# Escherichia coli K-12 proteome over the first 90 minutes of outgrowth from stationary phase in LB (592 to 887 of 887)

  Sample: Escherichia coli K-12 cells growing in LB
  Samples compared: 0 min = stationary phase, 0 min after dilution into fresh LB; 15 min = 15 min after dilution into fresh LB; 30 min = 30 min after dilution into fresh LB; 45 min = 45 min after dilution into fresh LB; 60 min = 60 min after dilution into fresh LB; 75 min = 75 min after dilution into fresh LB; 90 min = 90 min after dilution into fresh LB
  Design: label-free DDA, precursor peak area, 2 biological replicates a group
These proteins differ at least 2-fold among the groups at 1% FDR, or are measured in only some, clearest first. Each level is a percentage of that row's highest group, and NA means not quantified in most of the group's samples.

Symbol	Protein name	0 min	15 min	30 min	45 min	60 min	75 min	90 min
ftnA	Bacterial non-heme ferritin	100	66	64	39	22	28	20
ydcS	Bifunctional polyhydroxybutyrate synthase / ABC transporter periplasmic binding protein	100	97	73	72	64	47	34
icd	Isocitrate dehydrogenase [NADP]	100	85	85	68	59	48	38
sodB	Superoxide dismutase [Fe]	100	69	71	45	33	34	22
hybC	Hydrogenase-2 large chain	82	85	100	77	58	52	29
sseA	3-mercaptopyruvate sulfurtransferase	100	90	82	64	47	47	32
grxD	Glutaredoxin 4	35	27	26	35	43	63	100
purD	Phosphoribosylamine--glycine ligase	27	37	30	48	60	89	100
tsf	Elongation factor Ts	41	41	51	59	71	95	100
tgt	Queuine tRNA-ribosyltransferase	27	48	91	99	81	93	100
csrA	Carbon storage regulator	100	71	55	32	28	27	46
ddpA	Probable D,D-dipeptide-binding periplasmic protein DdpA	87	100	60	56	53	38	21
tcdA	tRNA threonylcarbamoyladenosine dehydratase	31	28	41	53	89	97	100
lysU	Lysine--tRNA ligase, heat inducible	100	85	75	64	47	44	29
rnk	Regulator of nucleoside diphosphate kinase	83	95	100	53	19	19	29
moaC	Cyclic pyranopterin monophosphate synthase	27	25	30	36	46	46	100
ycgL	Protein YcgL	78	100	63	54	25	33	17
yahO	Uncharacterized protein YahO	100	77	88	76	64	71	34
ppk	Polyphosphate kinase	100	96	88	73	61	54	23
glpB	Anaerobic glycerol-3-phosphate dehydrogenase subunit B	100	94	64	53	41	39	23
rpmE	Large ribosomal subunit protein bL31	32	40	51	67	78	100	91
adhE	Bifunctional aldehyde-alcohol dehydrogenase AdhE	100	91	77	70	56	43	33
rpsM	Small ribosomal subunit protein uS13	32	28	49	54	62	100	92
dnaX	DNA polymerase III subunit tau	29	35	40	61	69	72	100
topA	DNA topoisomerase 1	38	48	64	72	78	96	100
accD	Acetyl-coenzyme A carboxylase carboxyl transferase subunit beta	35	39	46	52	66	77	100
mntR	Transcriptional regulator MntR	27	25	25	33	57	60	100
mnmA	tRNA-specific 2-thiouridylase MnmA	32	44	72	86	96	100	78
frsA	Esterase FrsA	98	91	100	54	27	19	NA
bamD	Outer membrane protein assembly factor BamD	44	39	47	55	73	77	100
csdA	Cysteine desulfurase CsdA	17	34	39	54	62	72	100
cysH	Phosphoadenosine 5'-phosphosulfate reductase	55	83	100	70	51	27	24
asnB	Asparagine synthetase B [glutamine-hydrolyzing]	88	100	79	69	56	47	29
rlmA	23S rRNA (guanine(745)-N(1))-methyltransferase	25	42	76	95	78	100	44
infB	Translation initiation factor IF-2	41	52	61	71	82	100	98
metK	S-adenosylmethionine synthase	31	37	100	80	88	83	75
damX	Cell division protein DamX	27	29	37	38	51	60	100
fabF	3-oxoacyl-[acyl-carrier-protein] synthase 2	37	44	62	63	83	87	100
aceF	Dihydrolipoyllysine-residue acetyltransferase component of pyruvate dehydrogenase complex	42	43	43	45	66	79	100
ihfB	Integration host factor subunit beta	100	87	87	75	70	55	32
birA	Bifunctional ligase/repressor BirA	22	29	32	49	66	72	100
pqiB	Intermembrane transport protein PqiB	26	30	40	61	92	95	100
cydA	Cytochrome bd-I ubiquinol oxidase subunit 1	94	100	91	83	67	50	28
thrB	Homoserine kinase	100	94	91	51	34	52	24
nagD	Ribonucleotide monophosphatase NagD	97	100	74	69	62	61	28
acrA	Multidrug efflux pump subunit AcrA	36	44	45	48	62	69	100
lldD	L-lactate dehydrogenase	85	100	72	70	46	33	17
qmcA	Protein QmcA	94	100	68	56	35	43	22
lpoB	Penicillin-binding protein activator LpoB	100	92	89	84	52	46	28
waaJ	Lipopolysaccharide 1,2-glucosyltransferase	23	28	39	48	84	75	100
gsiB	Glutathione-binding protein GsiB	100	93	74	74	65	32	23
argE	Acetylornithine deacetylase	75	100	52	57	44	31	19
msrB	Peptide methionine sulfoxide reductase MsrB	100	83	65	52	41	41	18
yeeN	Probable transcriptional regulatory protein YeeN	34	35	35	39	45	63	100
rpsS	Small ribosomal subunit protein uS19	30	31	46	52	69	91	100
aroA	3-phosphoshikimate 1-carboxyvinyltransferase	29	33	40	44	60	64	100
nusB	Transcription antitermination protein NusB	32	39	64	63	87	100	95
uidA	Beta-glucuronidase	74	100	91	47	41	27	23
dctA	Aerobic C4-dicarboxylate transport protein	100	90	93	51	49	34	25
lptB	Lipopolysaccharide export system ATP-binding protein LptB	100	78	93	57	22	32	21
chaB	Putative cation transport regulator ChaB	99	100	79	61	47	35	34
greA	Transcription elongation factor GreA	40	40	49	53	66	80	100
prkB	Probable phosphoribulokinase	100	88	89	69	48	36	32
ushA	Protein UshA	100	100	83	79	59	53	35
rpsF	Small ribosomal subunit protein bS6	38	40	55	65	93	95	100
pal	Peptidoglycan-associated lipoprotein	100	90	75	66	45	37	27
ftsH	ATP-dependent zinc metalloprotease FtsH	41	44	47	47	59	65	100
elaB	Protein ElaB	100	92	83	79	79	59	38
yidC	Membrane protein insertase YidC	32	36	46	59	80	94	100
ribE	6,7-dimethyl-8-ribityllumazine synthase	38	32	42	49	61	67	100
dkgA	Methylglyoxal reductase DkgA	100	93	78	72	66	58	37
yffS	Uncharacterized protein YffS	98	100	66	53	47	35	32
ybiB	Uncharacterized protein YbiB	100	97	93	82	63	63	33
baeR	Transcriptional regulatory protein BaeR	25	26	37	35	37	58	100
lpxL	Lipid A biosynthesis lauroyltransferase	94	100	97	94	88	94	23
ddlB	D-alanine--D-alanine ligase B	100	87	71	59	62	48	26
gpr	L-glyceraldehyde 3-phosphate reductase	100	78	70	61	46	38	37
ygfZ	tRNA-modifying protein YgfZ	100	94	70	54	38	33	30
ptsN	Nitrogen regulatory protein	31	28	37	47	52	77	100
ansA	L-asparaginase 1	38	43	53	74	84	88	100
tsr	Methyl-accepting chemotaxis protein I	67	93	100	82	70	65	36
uxuA	Mannonate dehydratase	100	99	86	75	52	58	30
ymcF	Protein YmcF	NA	26	39	72	76	100	56
dcp	Dipeptidyl carboxypeptidase	100	100	88	84	74	58	39
ydeN	Uncharacterized sulfatase YdeN	100	85	75	72	59	45	38
msbA	ATP-dependent lipid A-core flippase	35	40	55	66	94	100	79
gstA	Glutathione S-transferase GstA	78	84	100	90	63	71	32
yqjD	Uncharacterized protein YqjD	94	100	84	76	64	51	36
dcrB	Inner membrane lipoprotein DcrB	77	100	87	79	76	75	33
glpD	Aerobic glycerol-3-phosphate dehydrogenase	100	85	83	66	60	50	36
yeiP	Elongation factor P-like protein	37	38	56	65	65	80	100
ftsZ	Cell division protein FtsZ	44	43	50	57	67	77	100
lhgD	L-2-hydroxyglutarate dehydrogenase	100	92	71	72	56	41	37
ccp	Cytochrome c peroxidase Ccp	100	72	68	46	27	22	NA
mglA	Galactose/methyl galactoside import ATP-binding protein MglA	100	90	79	68	64	41	28
fumA	Fumarate hydratase class I, aerobic	100	94	85	79	67	55	41
treC	Trehalose-6-phosphate hydrolase	98	100	76	77	76	53	34
trxB	Thioredoxin reductase	40	47	45	50	66	69	100
mrcB	Penicillin-binding protein 1B	32	50	45	57	76	76	100
deoC	Deoxyribose-phosphate aldolase	100	100	77	75	58	53	43
ackA	Acetate kinase	37	40	46	62	66	100	76
ybiS	Probable L,D-transpeptidase YbiS	38	39	65	74	82	99	100
dacC	D-alanyl-D-alanine carboxypeptidase DacC	100	83	88	73	56	45	31
tyrA	T-protein	31	34	29	35	68	86	100
sbp	Sulfate-binding protein	89	100	93	82	67	54	33
yhbY	RNA-binding protein YhbY	29	28	34	36	47	62	100
ispB	Octaprenyl diphosphate synthase	25	30	26	38	56	68	100
appA	Phytase AppA	91	100	83	81	58	28	22
clpA	ATP-dependent Clp protease ATP-binding subunit ClpA	100	77	76	70	47	40	37
fdx	2Fe-2S ferredoxin	31	37	62	71	66	97	100
glmU	Bifunctional protein GlmU	41	42	43	50	59	68	100
obgE	GTPase ObgE/CgtA	39	57	70	77	83	83	100
nfi	Endonuclease V	100	97	61	42	39	31	23
prpC	2-methylcitrate synthase	100	94	92	72	66	52	38
trpS	Tryptophan--tRNA ligase	35	36	43	47	67	79	100
queE	7-carboxy-7-deazaguanine synthase	30	32	37	40	66	72	100
zipA	Cell division protein ZipA	95	100	98	69	43	36	30
fbaB	Fructose-bisphosphate aldolase class 1	94	100	72	65	51	48	40
degS	Serine endoprotease DegS	23	39	34	50	63	63	100
emtA	Endo-type membrane-bound lytic murein transglycosylase A	29	35	32	38	41	53	100
sucC	Succinate--CoA ligase [ADP-forming] subunit beta	100	98	96	86	70	64	46
hsdM	Type I restriction enzyme EcoKI methylase subunit	36	41	42	56	75	100	95
dnaB	Replicative DNA helicase DnaB	37	47	48	66	75	80	100
yciN	Protein YciN	100	71	66	56	50	64	31
yhjJ	Protein YhjJ	36	43	41	45	61	73	100
rsd	Regulator of sigma D	100	91	55	33	25	29	23
gsk	Guanosine-inosine kinase	25	33	45	59	79	100	64
lpxC	UDP-3-O-acyl-N-acetylglucosamine deacetylase	30	50	100	49	87	80	76
rsmG	Ribosomal RNA small subunit methyltransferase G	27	25	29	36	69	76	100
lipB	Octanoyltransferase	33	34	45	57	78	100	54
rcsD	Phosphotransferase RcsD	32	37	44	47	54	61	100
garR	2-hydroxy-3-oxopropionate reductase	84	89	100	79	70	62	37
ptsG	PTS system glucose-specific EIICB component	40	51	49	64	92	76	100
pyrC	Dihydroorotase	37	45	44	57	65	76	100
frdA	Fumarate reductase flavoprotein subunit	100	99	81	77	64	52	38
pepB	Peptidase B	100	92	62	59	48	42	37
fadR	Fatty acid metabolism regulator protein	30	28	39	45	56	66	100
dmlA	D-malate dehydrogenase [decarboxylating]	100	98	84	68	40	28	33
ltaE	Low specificity L-threonine aldolase	94	93	100	70	51	38	48
purU	Formyltetrahydrofolate deformylase	36	38	47	63	70	70	100
wrbA	NAD(P)H dehydrogenase (quinone)	90	100	94	92	80	64	44
lptD	LPS-assembly protein LptD	43	44	49	56	75	81	100
glcE	Glycolate oxidase subunit GlcE	74	100	85	55	33	27	NA
dut	Deoxyuridine 5'-triphosphate nucleotidohydrolase	41	38	50	68	75	95	100
bepA	Beta-barrel assembly-enhancing protease	92	100	84	75	55	49	40
ispA	Farnesyl diphosphate synthase	40	39	51	53	67	86	100
dsdA	D-serine dehydratase	77	100	98	77	79	50	40
ppnN	Pyrimidine/purine nucleotide 5'-monophosphate nucleosidase	100	79	66	55	45	35	40
thiL	Thiamine-monophosphate kinase	100	64	68	66	59	61	27
ynjB	Protein YnjB	100	97	96	90	72	66	30
ytfJ	Uncharacterized protein YtfJ	100	97	68	71	63	59	34
dnaG	DNA primase	33	30	39	45	62	74	100
grxB	Glutaredoxin 2	94	100	90	74	62	62	39
qorB	Quinone oxidoreductase 2	42	42	52	80	100	72	98
yjgM	Uncharacterized N-acetyltransferase YjgM	30	27	44	30	43	58	100
ybcJ	Putative RNA-binding protein YbcJ	34	34	30	32	83	87	100
sodC	Superoxide dismutase [Cu-Zn]	85	85	100	70	48	58	33
nfuA	Fe/S biogenesis protein NfuA	46	49	53	61	78	96	100
cueO	Multicopper oxidase CueO	99	98	100	70	42	35	27
aroD	3-dehydroquinate dehydratase	100	97	78	76	74	63	31
cohE	Prophage repressor CohE	29	37	30	37	49	54	100
ybhC	Putative acyl-CoA thioester hydrolase YbhC	40	39	35	47	55	71	100
pepD	Cytosol non-specific dipeptidase	100	85	77	51	38	36	36
rihA	Pyrimidine-specific ribonucleoside hydrolase RihA	95	100	87	84	77	54	28
folX	Dihydroneopterin triphosphate 2'-epimerase	38	37	37	42	65	84	100
yqfB	N(4)-acetylcytidine amidohydrolase	100	79	85	62	44	50	27
ftsP	Cell division protein FtsP	72	52	30	34	92	92	100
rpsN	Small ribosomal subunit protein uS14	33	35	53	68	79	100	55
rdgB	dITP/XTP pyrophosphatase	45	45	56	67	77	92	100
ybjS	Uncharacterized protein YbjS	28	31	59	51	86	100	77
yahK	Aldehyde reductase YahK	96	100	87	80	79	56	45
tsaB	tRNA threonylcarbamoyladenosine biosynthesis protein TsaB	30	33	43	61	67	100	64
ybjP	Uncharacterized lipoprotein YbjP	86	85	100	92	76	62	40
bamB	Outer membrane protein assembly factor BamB	44	45	51	61	65	66	100
rlpA	Endolytic peptidoglycan transglycosylase RlpA	41	39	49	60	67	76	100
pfkB	ATP-dependent 6-phosphofructokinase isozyme 2	83	100	82	81	70	59	46
clpX	ATP-dependent Clp protease ATP-binding subunit ClpX	40	44	53	60	88	100	91
yodD	Uncharacterized protein YodD	99	100	84	73	69	68	32
bsmA	Lipoprotein BsmA	29	34	59	49	94	77	100
murA	UDP-N-acetylglucosamine 1-carboxyvinyltransferase	43	44	49	53	71	79	100
mutS	DNA mismatch repair protein MutS	54	52	36	46	67	77	100
fdhD	Sulfur carrier protein FdhD	28	45	43	63	80	82	100
rfbA	Glucose-1-phosphate thymidylyltransferase 1	45	42	44	54	68	81	100
mdoH	Glucans biosynthesis glucosyltransferase H	34	45	55	58	88	83	100
rbfA	30S ribosome-binding factor	33	39	44	47	71	87	100
rlmB	23S rRNA (guanosine-2'-O-)-methyltransferase RlmB	31	47	48	63	71	69	100
gatY	D-tagatose-1,6-bisphosphate aldolase subunit GatY	100	94	86	78	69	58	44
metG	Methionine--tRNA ligase	43	43	46	55	78	68	100
dppD	Dipeptide transport ATP-binding protein DppD	91	96	100	81	69	49	43
hslO	33 kDa chaperonin	53	47	43	45	44	48	100
lolD	Lipoprotein-releasing system ATP-binding protein LolD	37	59	71	64	67	69	100
fldA	Flavodoxin 1	100	96	96	71	41	41	30
rpoA	DNA-directed RNA polymerase subunit alpha	47	54	75	77	80	98	100
ldhA	D-lactate dehydrogenase	100	91	90	75	51	46	39
folD	Bifunctional protein FolD	34	40	50	50	69	91	100
rseP	Regulator of sigma-E protease RseP	36	50	58	62	63	82	100
nanA	N-acetylneuraminate lyase	75	100	82	62	59	50	31
carA	Carbamoyl phosphate synthase small chain	70	60	50	34	49	76	100
truD	tRNA pseudouridine synthase D	43	45	54	57	86	90	100
guaC	GMP reductase	97	95	100	86	100	60	42
rplM	Large ribosomal subunit protein uL13	50	52	78	84	80	100	36
nanR	HTH-type transcriptional repressor NanR	31	36	41	46	56	64	100
proS	Proline--tRNA ligase	49	47	54	60	67	77	100
ubiG	Ubiquinone biosynthesis O-methyltransferase	43	46	52	62	81	85	100
speB	Agmatinase	92	100	86	69	36	42	32
rpmD	Large ribosomal subunit protein uL30	38	37	63	68	74	100	46
glnB	Nitrogen regulatory protein P-II 1	49	45	47	45	62	70	100
upp	Uracil phosphoribosyltransferase	49	57	50	46	60	72	100
murI	Glutamate racemase	39	37	39	48	53	83	100
purR	HTH-type transcriptional repressor PurR	54	33	63	65	66	100	95
yegP	UPF0339 protein YegP	90	100	88	82	71	57	40
ydfG	NADP-dependent 3-hydroxy acid dehydrogenase YdfG	100	94	69	61	56	52	37
crp	DNA-binding transcriptional dual regulator CRP	100	95	79	72	66	64	45
sppA	Protease 4	37	38	44	78	82	100	92
malP	Maltodextrin phosphorylase	98	100	88	77	71	56	48
atpG	ATP synthase gamma chain	47	47	48	54	64	75	100
cstA	Peptide transporter CstA	100	70	73	72	60	35	39
rne	Ribonuclease E	41	47	54	60	70	83	100
add	Adenosine deaminase	98	90	99	100	74	72	38
degQ	Periplasmic pH-dependent serine endoprotease DegQ	95	100	83	69	55	51	47
nuoE	NADH-quinone oxidoreductase subunit E	100	88	76	55	40	42	50
murD	UDP-N-acetylmuramoylalanine--D-glutamate ligase	42	49	51	57	72	80	100
hyaB	Hydrogenase-1 large chain	90	100	76	72	61	49	43
fdhE	Protein FdhE	43	37	39	49	68	69	100
rpsC	Small ribosomal subunit protein uS3	43	45	66	69	85	100	90
nagK	N-acetyl-D-glucosamine kinase	100	95	93	77	38	47	33
ptsH	Phosphocarrier protein HPr	100	91	88	70	52	39	60
yeaH	UPF0229 protein YeaH	96	84	100	92	61	54	35
yebE	Inner membrane protein YebE	95	100	66	64	58	48	40
rodZ	Cytoskeleton protein RodZ	44	53	70	76	83	96	100
atpF	ATP synthase subunit b	40	45	52	45	68	80	100
queF	NADPH-dependent 7-cyano-7-deazaguanine reductase	39	41	45	48	60	71	100
yidA	Sugar phosphatase YidA	37	48	49	62	81	79	100
ycbZ	Putative Lon protease homolog	50	35	80	90	89	100	94
nikA	Nickel-binding periplasmic protein	100	90	73	69	59	50	35
rbsD	D-ribose pyranase	100	79	70	37	45	37	37
talB	Transaldolase B	100	99	86	79	79	67	50
gadA	Glutamate decarboxylase alpha	100	78	70	62	51	47	45
oxyR	DNA-binding transcriptional dual regulator OxyR	95	100	96	69	44	43	42
cysQ	3'(2'),5'-bisphosphate nucleotidase CysQ	100	96	88	81	59	52	44
znuA	High-affinity zinc uptake system protein ZnuA	39	50	49	47	65	72	100
ilvE	Branched-chain-amino-acid aminotransferase	38	44	40	40	36	45	100
luxS	S-ribosylhomocysteine lyase	100	94	85	76	59	57	49
deoD	Purine nucleoside phosphorylase DeoD-type	68	100	76	54	46	47	37
sra	Stationary-phase-induced ribosome-associated protein	100	92	90	75	63	51	37
srmB	ATP-dependent RNA helicase SrmB	45	47	69	77	81	100	67
ybbO	Uncharacterized oxidoreductase YbbO	38	44	47	56	84	76	100
mppA	Periplasmic murein peptide-binding protein MppA	100	94	75	77	67	53	46
dxs	1-deoxy-D-xylulose-5-phosphate synthase	38	40	50	55	71	59	100
potF	Putrescine-binding periplasmic protein PotF	86	100	72	77	73	53	41
katE	Catalase HPII	100	96	72	66	54	49	50
artP	Arginine transport ATP-binding protein ArtP	100	91	95	66	51	56	41
galU	UTP--glucose-1-phosphate uridylyltransferase	45	40	45	48	59	70	100
yciE	Protein YciE	100	98	80	81	83	71	39
rcsF	Outer membrane lipoprotein RcsF	43	52	52	53	63	66	100
nfsB	Oxygen-insensitive NAD(P)H nitroreductase	56	50	51	59	66	78	100
uvrB	UvrABC system protein B	100	93	97	86	76	74	45
ompT	Protease 7	60	62	56	49	59	75	100
tktB	Transketolase 2	100	92	90	65	71	43	49
artI	Putative ABC transporter arginine-binding protein 2	100	91	82	57	53	46	52
pssA	CDP-diacylglycerol--serine O-phosphatidyltransferase PssA	83	82	100	81	53	57	46
yhjG	AsmA family protein YhjG	41	43	64	71	91	100	55
grpE	Protein GrpE	100	86	84	62	49	48	61
aroE	Shikimate dehydrogenase (NADP(+))	44	45	53	58	70	100	82
ytfQ	Galactofuranose-binding protein YtfQ	98	100	96	92	84	66	44
yjdN	Protein YjdN	91	100	92	87	84	62	49
ybhG	UPF0194 membrane protein YbhG	90	94	100	82	70	61	43
ppc	Phosphoenolpyruvate carboxylase	100	85	81	69	54	45	55
lpdA	Dihydrolipoyl dehydrogenase	84	100	95	72	52	57	44
dsbG	Thiol:disulfide interchange protein DsbG	44	41	50	61	62	75	100
pxpC	5-oxoprolinase subunit C	91	100	78	69	66	47	48
wzzE	ECA polysaccharide chain length modulation protein	57	51	45	53	70	90	100
sucB	Dihydrolipoyllysine-residue succinyltransferase component of 2-oxoglutarate dehydrogenase complex	97	100	90	78	75	57	50
rstA	Transcriptional regulatory protein RstA	48	52	53	66	99	86	100
tamB	Translocation and assembly module subunit TamB	47	58	67	71	100	100	99
ispG	4-hydroxy-3-methylbut-2-en-1-yl diphosphate synthase (flavodoxin)	49	56	68	74	87	100	91
menC	o-succinylbenzoate synthase	43	43	42	50	52	64	100
aphA	Class B acid phosphatase	92	100	89	83	58	51	45
hxpB	Hexitol phosphatase B	54	43	48	55	58	74	100
engB	Probable GTP-binding protein EngB	45	46	63	60	62	73	100
nrdR	Transcriptional repressor NrdR	98	100	94	72	62	44	45
apaH	Bis(5'-nucleosyl)-tetraphosphatase [symmetrical]	44	57	57	64	95	100	87
dnaJ	Chaperone protein DnaJ	100	99	88	68	50	57	89
rna	Ribonuclease I	47	51	49	50	59	81	100
fruA	PTS system fructose-specific EIIB'BC component	48	59	58	55	49	55	100
surA	Chaperone SurA	97	100	93	80	64	70	48
yjgR	Uncharacterized protein YjgR	98	100	87	87	80	68	46
ytfB	Cell division protein YtfB	85	100	93	80	63	55	46
narL	Nitrate/nitrite response regulator protein NarL	100	86	79	73	66	54	45
lpxD	UDP-3-O-(3-hydroxymyristoyl)glucosamine N-acyltransferase	50	46	71	70	78	92	100
uxuB	D-mannonate oxidoreductase	100	87	64	61	65	49	47
ptrA	Protease 3	47	84	84	84	100	80	92
ydgJ	Uncharacterized oxidoreductase YdgJ	86	100	90	89	71	58	46
yheS	Probable ATP-binding protein YheS	49	53	50	57	84	93	100
astD	N-succinylglutamate 5-semialdehyde dehydrogenase	100	95	96	83	67	49	49
moeA	Molybdopterin molybdenumtransferase	50	58	61	67	71	72	100